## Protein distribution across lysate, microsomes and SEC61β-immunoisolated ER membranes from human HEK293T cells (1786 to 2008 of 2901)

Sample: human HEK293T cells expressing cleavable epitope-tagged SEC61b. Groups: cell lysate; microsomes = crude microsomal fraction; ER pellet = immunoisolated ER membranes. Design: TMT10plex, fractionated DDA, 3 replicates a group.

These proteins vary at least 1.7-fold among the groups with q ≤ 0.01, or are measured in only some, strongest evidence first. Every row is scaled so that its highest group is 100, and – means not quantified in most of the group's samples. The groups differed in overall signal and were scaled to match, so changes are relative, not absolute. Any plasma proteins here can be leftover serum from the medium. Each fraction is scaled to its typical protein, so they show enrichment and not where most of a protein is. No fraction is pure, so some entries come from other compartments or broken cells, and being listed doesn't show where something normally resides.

| gene | protein id | description | cell lysate | microsomes | ER pellet |
| --- | --- | --- | --- | --- | --- |
| ADCY9 | O60503 | Adenylate cyclase type 9 | 34 | 59 | 100 |
| TIPIN | Q9BVW5 | TIMELESS-interacting protein | 100 | 43 | 48 |
| ACOT13 | Q9NPJ3 | Acyl-coenzyme A thioesterase 13 | 100 | 42 | 83 |
| USP48 | Q86UV5 | Ubiquitin carboxyl-terminal hydrolase 48 | 55 | 37 | 100 |
| BIRC6 | Q9NR09 | Dual E2 ubiquitin-conjugating enzyme/E3 ubiquitin-protein ligase BIRC6 | 39 | 59 | 100 |
| HEBP1 | Q9NRV9 | Heme-binding protein 1 | 100 | 50 | 44 |
| TPR | P12270 | Nucleoprotein TPR | 100 | 39 | 42 |
| DENND5B | Q6ZUT9 | DENN domain-containing protein 5B | 41 | 47 | 100 |
| VPS13A | Q96RL7 | Intermembrane lipid transfer protein VPS13A | 36 | 35 | 100 |
| IMMT | Q16891 | MICOS complex subunit MIC60 | 100 | 40 | 77 |
| PDLIM7 | Q9NR12 | PDZ and LIM domain protein 7 | 49 | 46 | 100 |
| DDI2 | Q5TDH0 | Protein DDI1 homolog 2 | 100 | 52 | 40 |
| FEM1B | Q9UK73 | Protein fem-1 homolog B | 47 | 32 | 100 |
| YWHAH | Q04917 | 14-3-3 protein eta | 100 | 83 | 41 |
| XRN1 | Q8IZH2 | 5'-3' exoribonuclease 1 | 100 | 71 | 45 |
| CREBBP | Q92793 | CREB-binding protein | 100 | 58 | 41 |
| RPS3 | P23396 | Small ribosomal subunit protein uS3 | 63 | 100 | 38 |
| BUD13 | Q9BRD0 | BUD13 homolog | 45 | 100 | 40 |
| FAM120A | Q9NZB2 | Constitutive coactivator of PPAR-gamma-like protein 1 | 41 | 100 | 36 |
| ZFP62 | Q8NB50 | Zinc finger protein 62 homolog | 37 | 100 | 43 |
| BCL10 | O95999 | B-cell lymphoma/leukemia 10 | 100 | 39 | 31 |
| CLTB | P09497 | Clathrin light chain B | 57 | 100 | 34 |
| ZNF777 | Q9ULD5 | Zinc finger protein 777 | 37 | 100 | 79 |
| MMAB | Q96EY8 | Corrinoid adenosyltransferase MMAB | 93 | 42 | 100 |
| TM9SF4 | Q92544 | Transmembrane 9 superfamily member 4 | 42 | 97 | 100 |
| KRI1 | Q8N9T8 | Protein KRI1 homolog | 48 | 100 | 35 |
| DBT | P11182 | Lipoamide acyltransferase component of branched-chain alpha-keto acid dehydrogenase complex, mitochondrial | 100 | 38 | 67 |
| ADGRL2 | O95490 | Adhesion G protein-coupled receptor L2 | 38 | 54 | 100 |
| TIMM17B | O60830 | Mitochondrial import inner membrane translocase subunit Tim17-B | 100 | 30 | 37 |
| GCDH | Q92947 | Glutaryl-CoA dehydrogenase, mitochondrial | 100 | 41 | 76 |
| TFG | Q92734 | Protein TFG | 100 | 64 | 43 |
| L2HGDH | Q9H9P8 | L-2-hydroxyglutarate dehydrogenase, mitochondrial | 100 | 48 | 40 |
| NOS1AP | O75052 | Carboxyl-terminal PDZ ligand of neuronal nitric oxide synthase protein | 42 | 100 | 99 |
| ADPRS | Q9NX46 | ADP-ribosylhydrolase ARH3 | 100 | 56 | 39 |
| CCDC51 | Q96ER9 | Mitochondrial potassium channel | 85 | 41 | 100 |
| FKRP | Q9H9S5 | Ribitol 5-phosphate transferase FKRP | 30 | 62 | 100 |
| OGDHL | Q9ULD0 | 2-oxoglutarate dehydrogenase-like, mitochondrial | 100 | 35 | 32 |
| EFHD1 | Q9BUP0 | EF-hand domain-containing protein D1 | 41 | 100 | 47 |
| LMTK2 | Q8IWU2 | Serine/threonine-protein kinase LMTK2 | 33 | 100 | 68 |
| SBNO1 | A3KN83 | Protein strawberry notch homolog 1 | 76 | 41 | 100 |
| SFN | P31947 | 14-3-3 protein sigma | 100 | 99 | 40 |
| TSFM | P43897 | Elongation factor Ts, mitochondrial | 100 | 46 | 42 |
| DDX54 | Q8TDD1 | ATP-dependent RNA helicase DDX54 | 39 | 100 | 100 |
| ZC3H4 | Q9UPT8 | Zinc finger CCCH domain-containing protein 4 | 100 | 79 | 37 |
| RPS6KA1 | Q15418 | Ribosomal protein S6 kinase alpha-1 | 100 | 57 | 37 |
| STUB1 | Q9UNE7 | E3 ubiquitin-protein ligase CHIP | 43 | 44 | 100 |
| ZMYM2 | Q9UBW7 | Zinc finger MYM-type protein 2 | 54 | 100 | 35 |
| KIFC1 | Q9BW19 | Kinesin-like protein KIFC1 | 100 | 42 | 32 |
| TNIK | Q9UKE5 | TRAF2 and NCK-interacting protein kinase | 46 | 63 | 100 |
| BRD8 | Q9H0E9 | Bromodomain-containing protein 8 | 100 | 88 | 43 |
| TBC1D15 | Q8TC07 | TBC1 domain family member 15 | 56 | 45 | 100 |
| DCBLD1 | Q8N8Z6 | Discoidin, CUB and LCCL domain-containing protein 1 | 43 | 50 | 100 |
| SLC4A7 | Q9Y6M7 | Sodium bicarbonate cotransporter 3 | 40 | 55 | 100 |
| PPIE | Q9UNP9 | Peptidyl-prolyl cis-trans isomerase E | 42 | 100 | 42 |
| TM9SF3 | Q9HD45 | Transmembrane 9 superfamily member 3 | 34 | 66 | 100 |
| ASPM | Q8IZT6 | Abnormal spindle-like microcephaly-associated protein | 43 | 100 | 79 |
| MERTK | Q12866 | Tyrosine-protein kinase Mer | 42 | 68 | 100 |
| HRAS | P01112 | GTPase HRas | 35 | 63 | 100 |
| PTGR2 | Q8N8N7 | Prostaglandin reductase 2 | 100 | 68 | 34 |
| MTERF3 | Q96E29 | Transcription termination factor 3, mitochondrial | 100 | 39 | 84 |
| RARS2 | Q5T160 | Probable arginine--tRNA ligase, mitochondrial | 100 | 39 | 96 |
| ATP5PO | P48047 | ATP synthase peripheral stalk subunit OSCP, mitochondrial | 100 | 43 | 45 |
| PRDM15 | P57071 | PR domain zinc finger protein 15 | 37 | 100 | 52 |
| KIF3C | O14782 | Kinesin-like protein KIF3C | 72 | 100 | 46 |
| KIAA1671 | Q9BY89 | Uncharacterized protein KIAA1671 | 47 | 44 | 100 |
| TARS2 | Q9BW92 | Threonine--tRNA ligase, mitochondrial | 100 | 42 | 86 |
| ABCC5 | O15440 | ATP-binding cassette sub-family C member 5 | 39 | 100 | 68 |
| DNAJC9 | Q8WXX5 | DnaJ homolog subfamily C member 9 | 38 | 100 | 44 |
| REL | Q04864 | Proto-oncogene c-Rel | 100 | 56 | 40 |
| ZNF184 | Q99676 | Zinc finger protein 184 | 38 | 100 | 43 |
| GINS4 | Q9BRT9 | DNA replication complex GINS protein SLD5 | 51 | 41 | 100 |
| NFU1 | Q9UMS0 | NFU1 iron-sulfur cluster scaffold homolog, mitochondrial | 100 | 35 | 51 |
| HNRNPD | Q14103 | Heterogeneous nuclear ribonucleoprotein D0 | 55 | 100 | 33 |
| ZNF286A | Q9HBT8 | Zinc finger protein 286A | 42 | 100 | 93 |
| CCDC12 | Q8WUD4 | Coiled-coil domain-containing protein 12 | 34 | 100 | 57 |
| RNF11 | Q9Y3C5 | RING finger protein 11 | 45 | 100 | 64 |
| MRPS27 | Q92552 | Small ribosomal subunit protein mS27 | 100 | 42 | 61 |
| OTUD6B | Q8N6M0 | Deubiquitinase OTUD6B | 56 | 38 | 100 |
| ARID1A | O14497 | AT-rich interactive domain-containing protein 1A | 100 | 73 | 47 |
| ZFP37 | Q9Y6Q3 | Zinc finger protein 37 homolog | 33 | 72 | 100 |
| ZNF274 | Q96GC6 | Neurotrophin receptor-interacting factor homolog | 42 | 100 | 61 |
| GINS1 | Q14691 | DNA replication complex GINS protein PSF1 | 100 | 50 | 38 |
| MLYCD | O95822 | Malonyl-CoA decarboxylase, mitochondrial | 87 | 43 | 100 |
| TRIM27 | P14373 | Zinc finger protein RFP | 37 | 100 | 96 |
| ZNF449 | Q6P9G9 | Zinc finger protein 449 | 38 | 100 | 44 |
| PRCP | P42785 | Lysosomal Pro-X carboxypeptidase | 37 | 59 | 100 |
| ZNF721 | Q8TF20 | Zinc finger protein 721 | 38 | 100 | 44 |
| ZSCAN29 | Q8IWY8 | Zinc finger and SCAN domain-containing protein 29 | 38 | 100 | 44 |
| SHTN1 | A0MZ66 | Shootin-1 | 100 | 50 | 40 |
| PODXL | O00592 | Podocalyxin | 44 | 100 | 76 |
| ATP1B2 | P14415 | Sodium/potassium-transporting ATPase subunit beta-2 | 38 | 100 | 60 |
| ZNF714 | Q96N38 | Zinc finger protein 714 | 38 | 100 | 45 |
| ACOT1 | Q86TX2 | Acyl-coenzyme A thioesterase 1 | 100 | 43 | 64 |
| SRSF7 | Q16629 | Serine/arginine-rich splicing factor 7 | 46 | 100 | 39 |
| GLUD2 | P49448 | Glutamate dehydrogenase 2, mitochondrial | 100 | 38 | 40 |
| NAPA | P54920 | Alpha-soluble NSF attachment protein | 36 | 100 | 77 |
| HADHB | P55084 | Trifunctional enzyme subunit beta, mitochondrial | 100 | 44 | 49 |
| RPS21 | P63220 | Small ribosomal subunit protein eS21 | 43 | 100 | 33 |
| DHX29 | Q7Z478 | ATP-dependent RNA helicase DHX29 | 100 | 68 | 45 |
| TRMT61A | Q96FX7 | tRNA (adenine(58)-N(1))-methyltransferase catalytic subunit TRMT61A | 43 | 56 | 100 |
| DR1 | Q01658 | Protein Dr1 | 100 | 52 | 40 |
| SCARF2 | Q96GP6 | Scavenger receptor class F member 2 | 40 | 68 | 100 |
| B4GALT1 | P15291 | Beta-1,4-galactosyltransferase 1 | 34 | 100 | 75 |
| RBM5 | P52756 | RNA-binding protein 5 | 67 | 100 | 38 |
| CDK5RAP1 | Q96SZ6 | Mitochondrial tRNA methylthiotransferase CDK5RAP1 | 100 | 43 | 93 |
| PAK1 | Q13153 | Serine/threonine-protein kinase PAK 1 | 100 | 90 | 40 |
| SENP3 | Q9H4L4 | Sentrin-specific protease 3 | 41 | 100 | 47 |
| FASTKD2 | Q9NYY8 | FAST kinase domain-containing protein 2, mitochondrial | 100 | 40 | 67 |
| PTPMT1 | Q8WUK0 | Phosphatidylglycerophosphatase and protein-tyrosine phosphatase 1 | 90 | 43 | 100 |
| CLTCL1 | P53675 | Clathrin heavy chain 2 | 71 | 100 | 42 |
| GPI | P06744 | Glucose-6-phosphate isomerase | 100 | 71 | 36 |
| HIRIP3 | Q9BW71 | HIRA-interacting protein 3 | 100 | 47 | 41 |
| RAP1GDS1 | P52306 | Rap1 GTPase-GDP dissociation stimulator 1 | 100 | 68 | 39 |
| KIF13A | Q9H1H9 | Kinesin-like protein KIF13A | 100 | 83 | 43 |
| IGBP1 | P78318 | Immunoglobulin-binding protein 1 | 71 | 100 | 41 |
| PALLD | Q8WX93 | Palladin | 54 | 48 | 100 |
| PHF5A | Q7RTV0 | PHD finger-like domain-containing protein 5A | 38 | 100 | 96 |
| B2M | P61769 | Beta-2-microglobulin | 36 | 69 | 100 |
| YTHDC1 | Q96MU7 | YTH domain-containing protein 1 | 49 | 100 | 33 |
| ZSCAN21 | Q9Y5A6 | Zinc finger and SCAN domain-containing protein 21 | 38 | 100 | 45 |
| ATP5PF | P18859 | ATP synthase peripheral stalk subunit F6, mitochondrial | 100 | 32 | 64 |
| NSA2 | O95478 | Ribosome biogenesis protein NSA2 homolog | 34 | 85 | 100 |
| GPRC5C | Q9NQ84 | G-protein coupled receptor family C group 5 member C | 43 | 100 | 99 |
| NUCB1 | Q02818 | Nucleobindin-1 | 34 | 100 | 88 |
| CYB5R4 | Q7L1T6 | Cytochrome b5 reductase 4 | 44 | 94 | 100 |
| MRPL28 | Q13084 | Large ribosomal subunit protein bL28m | 48 | 40 | 100 |
| TPM3 | P06753 | Tropomyosin alpha-3 chain | 100 | 84 | 43 |
| HTATSF1 | O43719 | 17S U2 SnRNP complex component HTATSF1 | 100 | 49 | 44 |
| COLEC12 | Q5KU26 | Collectin-12 | 43 | 59 | 100 |
| RELT | Q969Z4 | Tumor necrosis factor receptor superfamily member 19L | 37 | 91 | 100 |
| LARP4B | Q92615 | La-related protein 4B | 40 | 100 | 50 |
| ZNF254 | O75437 | Zinc finger protein 254 | 38 | 100 | 45 |
| ZNF189 | O75820 | Zinc finger protein 189 | 38 | 100 | 47 |
| PRRC1 | Q96M27 | Protein PRRC1 | 46 | 100 | 56 |
| SRPK2 | P78362 | SRSF protein kinase 2 | 42 | 100 | 62 |
| ZNF761 | Q86XN6 | Zinc finger protein 761 | 38 | 100 | 51 |
| NRAS | P01111 | GTPase NRas | 37 | 62 | 100 |
| MYO5C | Q9NQX4 | Unconventional myosin-Vc | 37 | 100 | 61 |
| ZNF92 | Q03936 | Zinc finger protein 92 | 38 | 100 | 51 |
| GNL2 | Q13823 | Nucleolar GTP-binding protein 2 | 37 | 100 | 72 |
| SPICE1 | Q8N0Z3 | Spindle and centriole-associated protein 1 | 41 | 100 | 88 |
| ZNF845 | Q96IR2 | Zinc finger protein 845 | 38 | 100 | 51 |
| SPRYD4 | Q8WW59 | SPRY domain-containing protein 4 | 100 | 41 | 50 |
| CHD8 | Q9HCK8 | Chromodomain-helicase-DNA-binding protein 8 | 100 | 71 | 35 |
| ITSN1 | Q15811 | Intersectin-1 | 100 | 49 | 34 |
| IBA57 | Q5T440 | Iron-sulfur cluster assembly factor IBA57, mitochondrial | 73 | 39 | 100 |
| ZNF624 | Q9P2J8 | Zinc finger protein 624 | 38 | 100 | 51 |
| SCPEP1 | Q9HB40 | Retinoid-inducible serine carboxypeptidase | 35 | 53 | 100 |
| HARS2 | P49590 | Histidine--tRNA ligase, mitochondrial | 64 | 38 | 100 |
| SUDS3 | Q9H7L9 | Sin3 histone deacetylase corepressor complex component SDS3 | 100 | 79 | 43 |
| CTSL | P07711 | Procathepsin L | 37 | 61 | 100 |
| KLHL12 | Q53G59 | Kelch-like protein 12 | 40 | 82 | 100 |
| UBE2C | O00762 | Ubiquitin-conjugating enzyme E2 C | 100 | 52 | 43 |
| TIPRL | O75663 | TIP41-like protein | 100 | 61 | 44 |
| PPP1CB | P62140 | Serine/threonine-protein phosphatase PP1-beta catalytic subunit | 73 | 100 | 45 |
| ARHGAP26 | Q9UNA1 | Rho GTPase-activating protein 26 | 41 | 46 | 100 |
| SAE1 | Q9UBE0 | SUMO-activating enzyme subunit 1 | 100 | 67 | 42 |
| CFDP1 | Q9UEE9 | Craniofacial development protein 1 | 100 | 45 | 37 |
| SUPT20H | Q8NEM7 | Transcription factor SPT20 homolog | 40 | 100 | – |
| PREP | P48147 | Prolyl endopeptidase | 51 | 45 | 100 |
| EXOSC6 | Q5RKV6 | Exosome complex component MTR3 | 84 | 100 | 38 |
| PLD1 | Q13393 | Phospholipase D1 | 43 | 100 | 70 |
| RPS12 | P25398 | Small ribosomal subunit protein eS12 | 42 | 100 | 41 |
| PEX1 | O43933 | Peroxisomal ATPase PEX1 | 38 | 61 | 100 |
| TRNT1 | Q96Q11 | CCA tRNA nucleotidyltransferase 1, mitochondrial | 100 | 68 | 43 |
| AASS | Q9UDR5 | Alpha-aminoadipic semialdehyde synthase, mitochondrial | 100 | 42 | 64 |
| RPRD1B | Q9NQG5 | Regulation of nuclear pre-mRNA domain-containing protein 1B | 100 | 33 | 45 |
| ACY1 | Q03154 | Aminoacylase-1 | 43 | 42 | 100 |
| USP14 | P54578 | Ubiquitin carboxyl-terminal hydrolase 14 | 100 | 78 | 45 |
| TACO1 | Q9BSH4 | Translational activator of cytochrome c oxidase 1 | 57 | 42 | 100 |
| TSPAN10 | Q9H1Z9 | Tetraspanin-10 | 42 | 100 | 47 |
| ABCF1 | Q8NE71 | ATP-binding cassette sub-family F member 1 | 100 | 60 | 41 |
| GLA | P06280 | Alpha-galactosidase A | 38 | 59 | 100 |
| CIT | O14578 | Citron Rho-interacting kinase | 100 | 70 | 48 |
| ZNF711 | Q9Y462 | Zinc finger protein 711 | 46 | 100 | 38 |
| SIX5 | Q8N196 | Homeobox protein SIX5 | 65 | 43 | 100 |
| TRAPPC2L | Q9UL33 | Trafficking protein particle complex subunit 2-like protein | 100 | 73 | 39 |
| HEATR5B | Q9P2D3 | HEAT repeat-containing protein 5B | 43 | 43 | 100 |
| EXO1 | Q9UQ84 | Exonuclease 1 | 70 | 38 | 100 |
| NUP42 | O15504 | Nucleoporin NUP42 | 35 | 82 | 100 |
| SLC2A3 | P11169 | Solute carrier family 2, facilitated glucose transporter member 3 | 42 | 73 | 100 |
| SCAF1 | Q9H7N4 | Splicing factor, arginine/serine-rich 19 | 37 | 100 | 45 |
| PUF60 | Q9UHX1 | Poly(U)-binding-splicing factor PUF60 | 100 | 54 | 47 |
| RSL1D1 | O76021 | Ribosomal L1 domain-containing protein 1 | 33 | 100 | 39 |
| HSPA14 | Q0VDF9 | Heat shock 70 kDa protein 14 | 100 | 60 | 41 |
| SEPTIN7 | Q16181 | Septin-7 | 100 | 70 | 42 |
| NRDE2 | Q9H7Z3 | Nuclear exosome regulator NRDE2 | 100 | 53 | 38 |
| SLC26A6 | Q9BXS9 | Solute carrier family 26 member 6 | 35 | 47 | 100 |
| WDR11 | Q9BZH6 | WD repeat-containing protein 11 | 100 | 97 | 49 |
| SSRP1 | Q08945 | FACT complex subunit SSRP1 | 100 | 41 | 38 |
| TRAF7 | Q6Q0C0 | E3 ubiquitin-protein ligase TRAF7 | 41 | 67 | 100 |
| GMPPA | Q96IJ6 | Mannose-1-phosphate guanylyltransferase regulatory subunit alpha | 100 | 99 | 46 |
| MAGI3 | Q5TCQ9 | Membrane-associated guanylate kinase, WW and PDZ domain-containing protein 3 | 100 | 68 | 42 |
| ZDHHC17 | Q8IUH5 | Palmitoyltransferase ZDHHC17 | 46 | 100 | 94 |
| CAV1 | Q03135 | Caveolin-1 | 45 | 100 | 81 |
| PRPF19 | Q9UMS4 | Pre-mRNA-processing factor 19 | 49 | 100 | 41 |
| RRP15 | Q9Y3B9 | RRP15-like protein | 43 | 100 | 40 |
| MRPS31 | Q92665 | Small ribosomal subunit protein mS31 | 100 | 42 | 58 |
| CCDC8 | Q9H0W5 | Coiled-coil domain-containing protein 8 | 45 | 100 | 56 |
| PRDX5 | P30044 | Peroxiredoxin-5, mitochondrial | 100 | 44 | 61 |
| EXOSC8 | Q96B26 | Exosome complex component RRP43 | 82 | 100 | 44 |
| CPSF7 | Q8N684 | Cleavage and polyadenylation specificity factor subunit 7 | 100 | 49 | 48 |
| SLC4A2 | P04920 | Anion exchange protein 2 | 42 | 61 | 100 |
| PRMT1 | Q99873 | Protein arginine N-methyltransferase 1 | 100 | 95 | 43 |
| EEF2 | P13639 | Elongation factor 2 | 100 | 71 | 41 |
| PKM | P14618 | Pyruvate kinase PKM | 100 | 58 | 38 |
| ZBTB14 | O43829 | Zinc finger and BTB domain-containing protein 14 | 75 | 45 | 100 |
| RCL1 | Q9Y2P8 | RNA 3'-terminal phosphate cyclase-like protein | 33 | 50 | 100 |
| YARS2 | Q9Y2Z4 | Tyrosine--tRNA ligase, mitochondrial | 100 | 39 | 54 |
| NEDD4 | P46934 | E3 ubiquitin-protein ligase NEDD4 | 46 | 52 | 100 |
| HSF2 | Q03933 | Heat shock factor protein 2 | 45 | 100 | 95 |
| SF3B4 | Q15427 | Splicing factor 3B subunit 4 | 53 | 100 | 39 |
| REPS1 | Q96D71 | RalBP1-associated Eps domain-containing protein 1 | 100 | 74 | 45 |
| REV1 | Q9UBZ9 | DNA repair protein REV1 | 47 | 100 | 46 |
| IPO8 | O15397 | Importin-8 | 100 | 58 | 35 |
| RABGGTB | P53611 | Geranylgeranyl transferase type-2 subunit beta | 49 | 39 | 100 |
| RPP14 | O95059 | Ribonuclease P protein subunit p14 | 53 | 100 | 40 |
| ARPC1A | Q92747 | Actin-related protein 2/3 complex subunit 1A | 74 | 100 | 47 |
| NME7 | Q9Y5B8 | Nucleoside diphosphate kinase homolog 7 | 100 | 71 | 40 |
| WDR5 | P61964 | WD repeat-containing protein 5 | 53 | 100 | 40 |
| ISG20L2 | Q9H9L3 | Interferon-stimulated 20 kDa exonuclease-like 2 | 38 | 100 | 43 |
| NME4 | O00746 | Nucleoside diphosphate kinase, mitochondrial | 100 | 66 | 37 |
| HECTD4 | Q9Y4D8 | Probable E3 ubiquitin-protein ligase HECTD4 | 48 | 100 | 50 |